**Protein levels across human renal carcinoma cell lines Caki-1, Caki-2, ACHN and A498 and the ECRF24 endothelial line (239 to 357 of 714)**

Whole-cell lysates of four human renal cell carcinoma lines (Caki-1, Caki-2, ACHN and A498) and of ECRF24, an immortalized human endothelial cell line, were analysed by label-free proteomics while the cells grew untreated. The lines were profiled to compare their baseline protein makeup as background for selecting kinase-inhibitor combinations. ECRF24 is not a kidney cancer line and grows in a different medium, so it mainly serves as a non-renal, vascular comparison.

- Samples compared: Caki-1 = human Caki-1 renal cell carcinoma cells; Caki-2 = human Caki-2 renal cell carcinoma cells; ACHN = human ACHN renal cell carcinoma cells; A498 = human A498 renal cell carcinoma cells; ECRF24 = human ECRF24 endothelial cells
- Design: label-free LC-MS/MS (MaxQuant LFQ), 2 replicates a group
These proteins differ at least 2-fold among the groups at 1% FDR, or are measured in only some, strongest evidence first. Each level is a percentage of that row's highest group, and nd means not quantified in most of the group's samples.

- USP14, Ubiquitin carboxyl-terminal hydrolase 14  Caki-1 = 100, Caki-2 = 23, ACHN = 52, A498 = 50, ECRF24 = 77
- YWHAH, 14-3-3 protein eta  Caki-1 = 42, Caki-2 = 100, ACHN = 53, A498 = 63, ECRF24 = 26
- HK2/HK3, Hexokinase-2  Caki-1 = 18, Caki-2 = 100, ACHN = 23, A498 = 48, ECRF24 = 26
- REXO2, Oligoribonuclease, mitochondrial  Caki-1 = 29, Caki-2 = 20, ACHN = 30, A498 = 22, ECRF24 = 100
- BAG2, BAG family molecular chaperone regulator 2  Caki-1 = 18, Caki-2 = 100, ACHN = 70, A498 = 38, ECRF24 = 77
- SMCHD1, Structural maintenance of chromosomes flexible hinge domain-containing protein 1  Caki-1 = 100, Caki-2 = 15, ACHN = 36, A498 = 20, ECRF24 = 50
- SLC25A13, Electrogenic aspartate/glutamate antiporter SLC25A13, mitochondrial  Caki-1 = 39, Caki-2 = 68, ACHN = 100, A498 = 77, ECRF24 = 12
- LTA4H, Leukotriene A-4 hydrolase  Caki-1 = 42, Caki-2 = 39, ACHN = 100, A498 = 24, ECRF24 = 34
- LACTB, Serine beta-lactamase-like protein LACTB, mitochondrial  Caki-1 = 50, Caki-2 = nd, ACHN = 100, A498 = 13, ECRF24 = 32
- FBLN1, Fibulin-1  Caki-1 = nd, Caki-2 = 12, ACHN = nd, A498 = nd, ECRF24 = 100
- ACO1/PDE2A, Cytoplasmic aconitate hydratase  Caki-1 = 20, Caki-2 = 40, ACHN = 55, A498 = 69, ECRF24 = 100
- TXN, Thioredoxin  Caki-1 = 26, Caki-2 = 86, ACHN = 30, A498 = 100, ECRF24 = 37
- S100A13, Protein S100-A13  Caki-1 = 100, Caki-2 = 81, ACHN = 51, A498 = 40, ECRF24 = 23
- FKBP1A, Peptidyl-prolyl cis-trans isomerase FKBP1A  Caki-1 = 22, Caki-2 = 31, ACHN = 22, A498 = 20, ECRF24 = 100
- SPECC1, Cytospin-B  Caki-1 = 21, Caki-2 = 27, ACHN = 46, A498 = 100, ECRF24 = 16
- ATP2B1/ATP2B3, Plasma membrane calcium-transporting ATPase 1  Caki-1 = 100, Caki-2 = 28, ACHN = 68, A498 = 95, ECRF24 = 22
- ADSL, Adenylosuccinate lyase  Caki-1 = 45, Caki-2 = 100, ACHN = 54, A498 = 40, ECRF24 = 21
- SPATS2L, SPATS2-like protein  Caki-1 = 17, Caki-2 = 59, ACHN = 61, A498 = 100, ECRF24 = 33
- TGFB1I1, Transforming growth factor beta-1-induced transcript 1 protein  Caki-1 = 16, Caki-2 = nd, ACHN = 100, A498 = nd, ECRF24 = 22
- ALCAM, CD166 antigen  Caki-1 = 53, Caki-2 = 15, ACHN = 28, A498 = 100, ECRF24 = 34
- TCERG1/TCERG1L, Transcription elongation regulator 1  Caki-1 = 100, Caki-2 = 17, ACHN = 59, A498 = 23, ECRF24 = 48
- PEG10, Retrotransposon-derived protein PEG10  Caki-1 = 100, Caki-2 = 22, ACHN = 64, A498 = 28, ECRF24 = 16
- CLIP1, CAP-Gly domain-containing linker protein 1  Caki-1 = 16, Caki-2 = 17, ACHN = 100, A498 = 59, ECRF24 = 36
- RAD18, E3 ubiquitin-protein ligase RAD18  Caki-1 = 100, Caki-2 = nd, ACHN = nd, A498 = 17, ECRF24 = nd
- ANKFY1, Rabankyrin-5  Caki-1 = 21, Caki-2 = nd, ACHN = 100, A498 = 87, ECRF24 = 30
- PGD, 6-phosphogluconate dehydrogenase, decarboxylating  Caki-1 = 45, Caki-2 = 76, ACHN = 29, A498 = 100, ECRF24 = 43
- MIF, Macrophage migration inhibitory factor  Caki-1 = 33, Caki-2 = 100, ACHN = 47, A498 = 67, ECRF24 = 22
- NOTCH2, Neurogenic locus notch homolog protein 2  Caki-1 = 33, Caki-2 = nd, ACHN = 19, A498 = 100, ECRF24 = nd
- LAMB1, Laminin subunit beta-1  Caki-1 = 100, Caki-2 = 73, ACHN = 61, A498 = 28, ECRF24 = 80
- JAK1, Tyrosine-protein kinase JAK1  Caki-1 = 15, Caki-2 = nd, ACHN = 23, A498 = 100, ECRF24 = 83
- PYGB, Glycogen phosphorylase, brain form  Caki-1 = 25, Caki-2 = 100, ACHN = 37, A498 = 68, ECRF24 = 38
- UBLCP1, Ubiquitin-like domain-containing CTD phosphatase 1  Caki-1 = 44, Caki-2 = 100, ACHN = 40, A498 = 40, ECRF24 = 19
- PYCR1, Pyrroline-5-carboxylate reductase 1, mitochondrial  Caki-1 = 21, Caki-2 = 19, ACHN = 26, A498 = 100, ECRF24 = 27
- TBL2, Transducin beta-like protein 2  Caki-1 = 14, Caki-2 = 41, ACHN = 37, A498 = 100, ECRF24 = 24
- VAT1, Synaptic vesicle membrane protein VAT-1 homolog  Caki-1 = 26, Caki-2 = 34, ACHN = 66, A498 = 61, ECRF24 = 100
- ERC1/ERC2, ELKS/Rab6-interacting/CAST family member 1  Caki-1 = 54, Caki-2 = 25, ACHN = 100, A498 = 17, ECRF24 = 35
- TBRG4, FAST kinase domain-containing protein 4  Caki-1 = 46, Caki-2 = 100, ACHN = 77, A498 = 71, ECRF24 = 15
- ALDH1B1, Aldehyde dehydrogenase X, mitochondrial  Caki-1 = 22, Caki-2 = 14, ACHN = 36, A498 = 100, ECRF24 = 24
- SLC3A2, Amino acid transporter heavy chain SLC3A2  Caki-1 = 96, Caki-2 = 64, ACHN = 19, A498 = 100, ECRF24 = 27
- ARPC1A, Actin-related protein 2/3 complex subunit 1A  Caki-1 = 100, Caki-2 = 41, ACHN = 20, A498 = 20, ECRF24 = 64
- AFAP1L2, Actin filament-associated protein 1-like 2  Caki-1 = 22, Caki-2 = nd, ACHN = 100, A498 = nd, ECRF24 = nd
- HTATIP2, Protein HTATIP2  Caki-1 = 42, Caki-2 = 98, ACHN = 37, A498 = 100, ECRF24 = 19
- BIN1, Myc box-dependent-interacting protein 1  Caki-1 = 24, Caki-2 = 35, ACHN = 41, A498 = 100, ECRF24 = 17
- ACY1, Aminoacylase-1  Caki-1 = 36, Caki-2 = 84, ACHN = 100, A498 = 37, ECRF24 = 21
- EHD4, EH domain-containing protein 4  Caki-1 = 45, Caki-2 = 30, ACHN = 37, A498 = 29, ECRF24 = 100
- MCMBP, Mini-chromosome maintenance complex-binding protein  Caki-1 = 100, Caki-2 = 42, ACHN = 68, A498 = 21, ECRF24 = 64
- APOL2, Apolipoprotein L2  Caki-1 = 24, Caki-2 = 71, ACHN = 40, A498 = 100, ECRF24 = nd
- TMEM106B, Transmembrane protein 106B  Caki-1 = 26, Caki-2 = 18, ACHN = 26, A498 = 100, ECRF24 = nd
- RAI14, Ankycorbin  Caki-1 = 25, Caki-2 = 100, ACHN = 35, A498 = 100, ECRF24 = 33
- CHP1, Calcineurin B homologous protein 1  Caki-1 = 28, Caki-2 = nd, ACHN = nd, A498 = 100, ECRF24 = 20
- PTPN11, Tyrosine-protein phosphatase non-receptor type 11  Caki-1 = 49, Caki-2 = 26, ACHN = 100, A498 = 34, ECRF24 = 43
- EGFR/ERBB4/ERBB2, Epidermal growth factor receptor  Caki-1 = 29, Caki-2 = 27, ACHN = 100, A498 = 48, ECRF24 = nd
- APP, Amyloid-beta precursor protein  Caki-1 = 16, Caki-2 = 75, ACHN = 30, A498 = 100, ECRF24 = 84
- GFUS, GDP-L-fucose synthase  Caki-1 = 31, Caki-2 = 28, ACHN = 30, A498 = 100, ECRF24 = 20
- LDHB, L-lactate dehydrogenase B chain  Caki-1 = 100, Caki-2 = 86, ACHN = 94, A498 = 53, ECRF24 = 35
- CSTB, Cystatin-B  Caki-1 = 16, Caki-2 = 100, ACHN = 22, A498 = 70, ECRF24 = 18
- PPAT, Amidophosphoribosyltransferase  Caki-1 = 100, Caki-2 = 19, ACHN = 66, A498 = 20, ECRF24 = 64
- NOSIP, Nitric oxide synthase-interacting protein  Caki-1 = 26, Caki-2 = 100, ACHN = 36, A498 = 32, ECRF24 = 48
- MOV10, Helicase MOV-10  Caki-1 = 20, Caki-2 = 52, ACHN = 100, A498 = 100, ECRF24 = 21
- NPC1, NPC intracellular cholesterol transporter 1  Caki-1 = 20, Caki-2 = 47, ACHN = 100, A498 = 58, ECRF24 = 21
- BLVRA, Biliverdin reductase A  Caki-1 = 28, Caki-2 = 100, ACHN = 77, A498 = 70, ECRF24 = nd
- FASN, Fatty acid synthase  Caki-1 = 61, Caki-2 = 42, ACHN = 100, A498 = 58, ECRF24 = 29
- MSI2, RNA-binding protein Musashi homolog 2  Caki-1 = nd, Caki-2 = 100, ACHN = 17, A498 = nd, ECRF24 = nd
- STAT1/STAT4, Signal transducer and activator of transcription 1-alpha/beta  Caki-1 = 52, Caki-2 = 100, ACHN = 98, A498 = 49, ECRF24 = 23
- FASTKD2, FAST kinase domain-containing protein 2, mitochondrial  Caki-1 = 30, Caki-2 = 19, ACHN = 100, A498 = 35, ECRF24 = nd
- RHPN2/RHPN2P1, Rhophilin-2  Caki-1 = nd, Caki-2 = 73, ACHN = 18, A498 = 100, ECRF24 = nd
- SLC12A2, Solute carrier family 12 member 2  Caki-1 = 18, Caki-2 = 30, ACHN = 21, A498 = 54, ECRF24 = 100
- SEPTIN11, Septin-11  Caki-1 = 72, Caki-2 = 17, ACHN = 100, A498 = 70, ECRF24 = 70
- MRC2, C-type mannose receptor 2  Caki-1 = 37, Caki-2 = 100, ACHN = 21, A498 = nd, ECRF24 = nd
- CBX5, Chromobox protein homolog 5  Caki-1 = 77, Caki-2 = 60, ACHN = 100, A498 = 65, ECRF24 = 25
- YWHAG, 14-3-3 protein gamma  Caki-1 = 28, Caki-2 = 45, ACHN = 78, A498 = 100, ECRF24 = 37
- APMAP, Adipocyte plasma membrane-associated protein  Caki-1 = 27, Caki-2 = 40, ACHN = 34, A498 = 45, ECRF24 = 100
- GPX1, Glutathione peroxidase 1  Caki-1 = 22, Caki-2 = 72, ACHN = nd, A498 = 45, ECRF24 = 100
- CHORDC1, Cysteine and histidine-rich domain-containing protein 1  Caki-1 = 100, Caki-2 = 37, ACHN = 35, A498 = 23, ECRF24 = 36
- PLS1, Plastin-1  Caki-1 = 40, Caki-2 = 100, ACHN = 68, A498 = 23, ECRF24 = nd
- HK1, Hexokinase-1  Caki-1 = 29, Caki-2 = 100, ACHN = 48, A498 = 52, ECRF24 = 80
- LDHA/LDHAL6A/LDHC, L-lactate dehydrogenase A chain  Caki-1 = 69, Caki-2 = 100, ACHN = 44, A498 = 47, ECRF24 = 35
- SLC16A1, Monocarboxylate transporter 1  Caki-1 = 79, Caki-2 = 22, ACHN = 64, A498 = 40, ECRF24 = 100
- EEA1, Early endosome antigen 1  Caki-1 = 45, Caki-2 = 24, ACHN = 100, A498 = 37, ECRF24 = 86
- SLC25A24, Mitochondrial adenyl nucleotide antiporter SLC25A24  Caki-1 = 52, Caki-2 = 20, ACHN = 35, A498 = 45, ECRF24 = 100
- ARHGEF7, Rho guanine nucleotide exchange factor 7  Caki-1 = 60, Caki-2 = 98, ACHN = 47, A498 = 100, ECRF24 = 24
- DDX18, ATP-dependent RNA helicase DDX18  Caki-1 = 48, Caki-2 = 48, ACHN = 100, A498 = 45, ECRF24 = 25
- UBE2L3, Ubiquitin-conjugating enzyme E2 L3  Caki-1 = 36, Caki-2 = 100, ACHN = 45, A498 = 57, ECRF24 = 31
- CHCHD2/CHCHD2P9, Coiled-coil-helix-coiled-coil-helix domain-containing protein 2  Caki-1 = 52, Caki-2 = 49, ACHN = 100, A498 = 64, ECRF24 = 30
- AMPD2, AMP deaminase 2  Caki-1 = 27, Caki-2 = 22, ACHN = 28, A498 = 100, ECRF24 = 32
- TM9SF2, Transmembrane 9 superfamily member 2  Caki-1 = 75, Caki-2 = 64, ACHN = 59, A498 = 100, ECRF24 = 27
- ZFAND5, AN1-type zinc finger protein 5  Caki-1 = nd, Caki-2 = nd, ACHN = nd, A498 = 100, ECRF24 = 22
- RAB14, Ras-related protein Rab-14  Caki-1 = 47, Caki-2 = 30, ACHN = 55, A498 = 100, ECRF24 = 68
- PKN1, Serine/threonine-protein kinase N1  Caki-1 = 28, Caki-2 = 100, ACHN = 35, A498 = 18, ECRF24 = 90
- GSTM3, Glutathione S-transferase Mu 3  Caki-1 = nd, Caki-2 = nd, ACHN = 69, A498 = 100, ECRF24 = 23
- TBL1XR1/TBL1X/TBL1Y, F-box-like/WD repeat-containing protein TBL1XR1  Caki-1 = 92, Caki-2 = 100, ACHN = 47, A498 = 61, ECRF24 = 22
- MGST3, Glutathione S-transferase 3, mitochondrial  Caki-1 = 27, Caki-2 = 100, ACHN = 39, A498 = 31, ECRF24 = 53
- PYGL, Glycogen phosphorylase, liver form  Caki-1 = 27, Caki-2 = 100, ACHN = 89, A498 = 68, ECRF24 = nd
- HMGB3, High mobility group protein B3  Caki-1 = 100, Caki-2 = 61, ACHN = 27, A498 = 67, ECRF24 = 68
- ACADVL, Very long-chain specific acyl-CoA dehydrogenase, mitochondrial  Caki-1 = 29, Caki-2 = 49, ACHN = 62, A498 = 100, ECRF24 = 42
- GYS1/GYS2, Glycogen [starch] synthase, muscle  Caki-1 = 89, Caki-2 = 100, ACHN = nd, A498 = 22, ECRF24 = nd
- VPS26A, Vacuolar protein sorting-associated protein 26A  Caki-1 = 70, Caki-2 = 28, ACHN = 100, A498 = 54, ECRF24 = 70
- TPP1, Tripeptidyl-peptidase 1  Caki-1 = nd, Caki-2 = nd, ACHN = 21, A498 = nd, ECRF24 = 100
- PPIF, Peptidyl-prolyl cis-trans isomerase F, mitochondrial  Caki-1 = 56, Caki-2 = 100, ACHN = 51, A498 = 78, ECRF24 = 25
- SWAP70, Switch-associated protein 70  Caki-1 = 91, Caki-2 = 21, ACHN = 46, A498 = 34, ECRF24 = 100
- GNB2, Guanine nucleotide-binding protein G(I)/G(S)/G(T) subunit beta-2  Caki-1 = 31, Caki-2 = 37, ACHN = 57, A498 = 100, ECRF24 = 41
- PON2, Serum paraoxonase/arylesterase 2  Caki-1 = 26, Caki-2 = 58, ACHN = 74, A498 = 100, ECRF24 = 34
- MARCKSL1, MARCKS-related protein  Caki-1 = 64, Caki-2 = 20, ACHN = 38, A498 = 37, ECRF24 = 100
- SH3BGRL3, SH3 domain-binding glutamic acid-rich-like protein 3  Caki-1 = 45, Caki-2 = 45, ACHN = 29, A498 = 42, ECRF24 = 100
- STK10, Serine/threonine-protein kinase 10  Caki-1 = 77, Caki-2 = 100, ACHN = 20, A498 = 71, ECRF24 = nd
- BID, BH3-interacting domain death agonist  Caki-1 = 53, Caki-2 = 91, ACHN = 53, A498 = 100, ECRF24 = 23
- TUBB6, Tubulin beta-6 chain  Caki-1 = 60, Caki-2 = 33, ACHN = 33, A498 = 26, ECRF24 = 100
- CSRP1, Cysteine and glycine-rich protein 1  Caki-1 = 31, Caki-2 = 33, ACHN = 24, A498 = nd, ECRF24 = 100
- PLXNB2/PLXNC1, Plexin-B2  Caki-1 = 26, Caki-2 = 81, ACHN = nd, A498 = 100, ECRF24 = nd
- EML4, Echinoderm microtubule-associated protein-like 4  Caki-1 = 24, Caki-2 = 88, ACHN = 72, A498 = 100, ECRF24 = 39
- ATP2C1, Calcium-transporting ATPase type 2C member 1  Caki-1 = 26, Caki-2 = 24, ACHN = 33, A498 = 100, ECRF24 = 34
- COMT, Catechol O-methyltransferase  Caki-1 = 20, Caki-2 = 95, ACHN = 35, A498 = 100, ECRF24 = 27
- HM13, Signal peptide peptidase  Caki-1 = 32, Caki-2 = 65, ACHN = 25, A498 = 100, ECRF24 = 35
- FARSB, Phenylalanine--tRNA ligase beta subunit  Caki-1 = 100, Caki-2 = 92, ACHN = 75, A498 = 33, ECRF24 = 100
- RBM19, Probable RNA-binding protein 19  Caki-1 = 59, Caki-2 = 21, ACHN = 100, A498 = 39, ECRF24 = 42
- TPD52L1, Tumor protein D53  Caki-1 = 23, Caki-2 = 100, ACHN = 35, A498 = nd, ECRF24 = nd
- ZYX, Zyxin  Caki-1 = 77, Caki-2 = 33, ACHN = 87, A498 = 87, ECRF24 = 100
- CORO1C/CORO6, Coronin-1C  Caki-1 = 45, Caki-2 = 33, ACHN = 100, A498 = 58, ECRF24 = 35
- DPYSL2, Dihydropyrimidinase-related protein 2  Caki-1 = 25, Caki-2 = 71, ACHN = 100, A498 = 88, ECRF24 = 72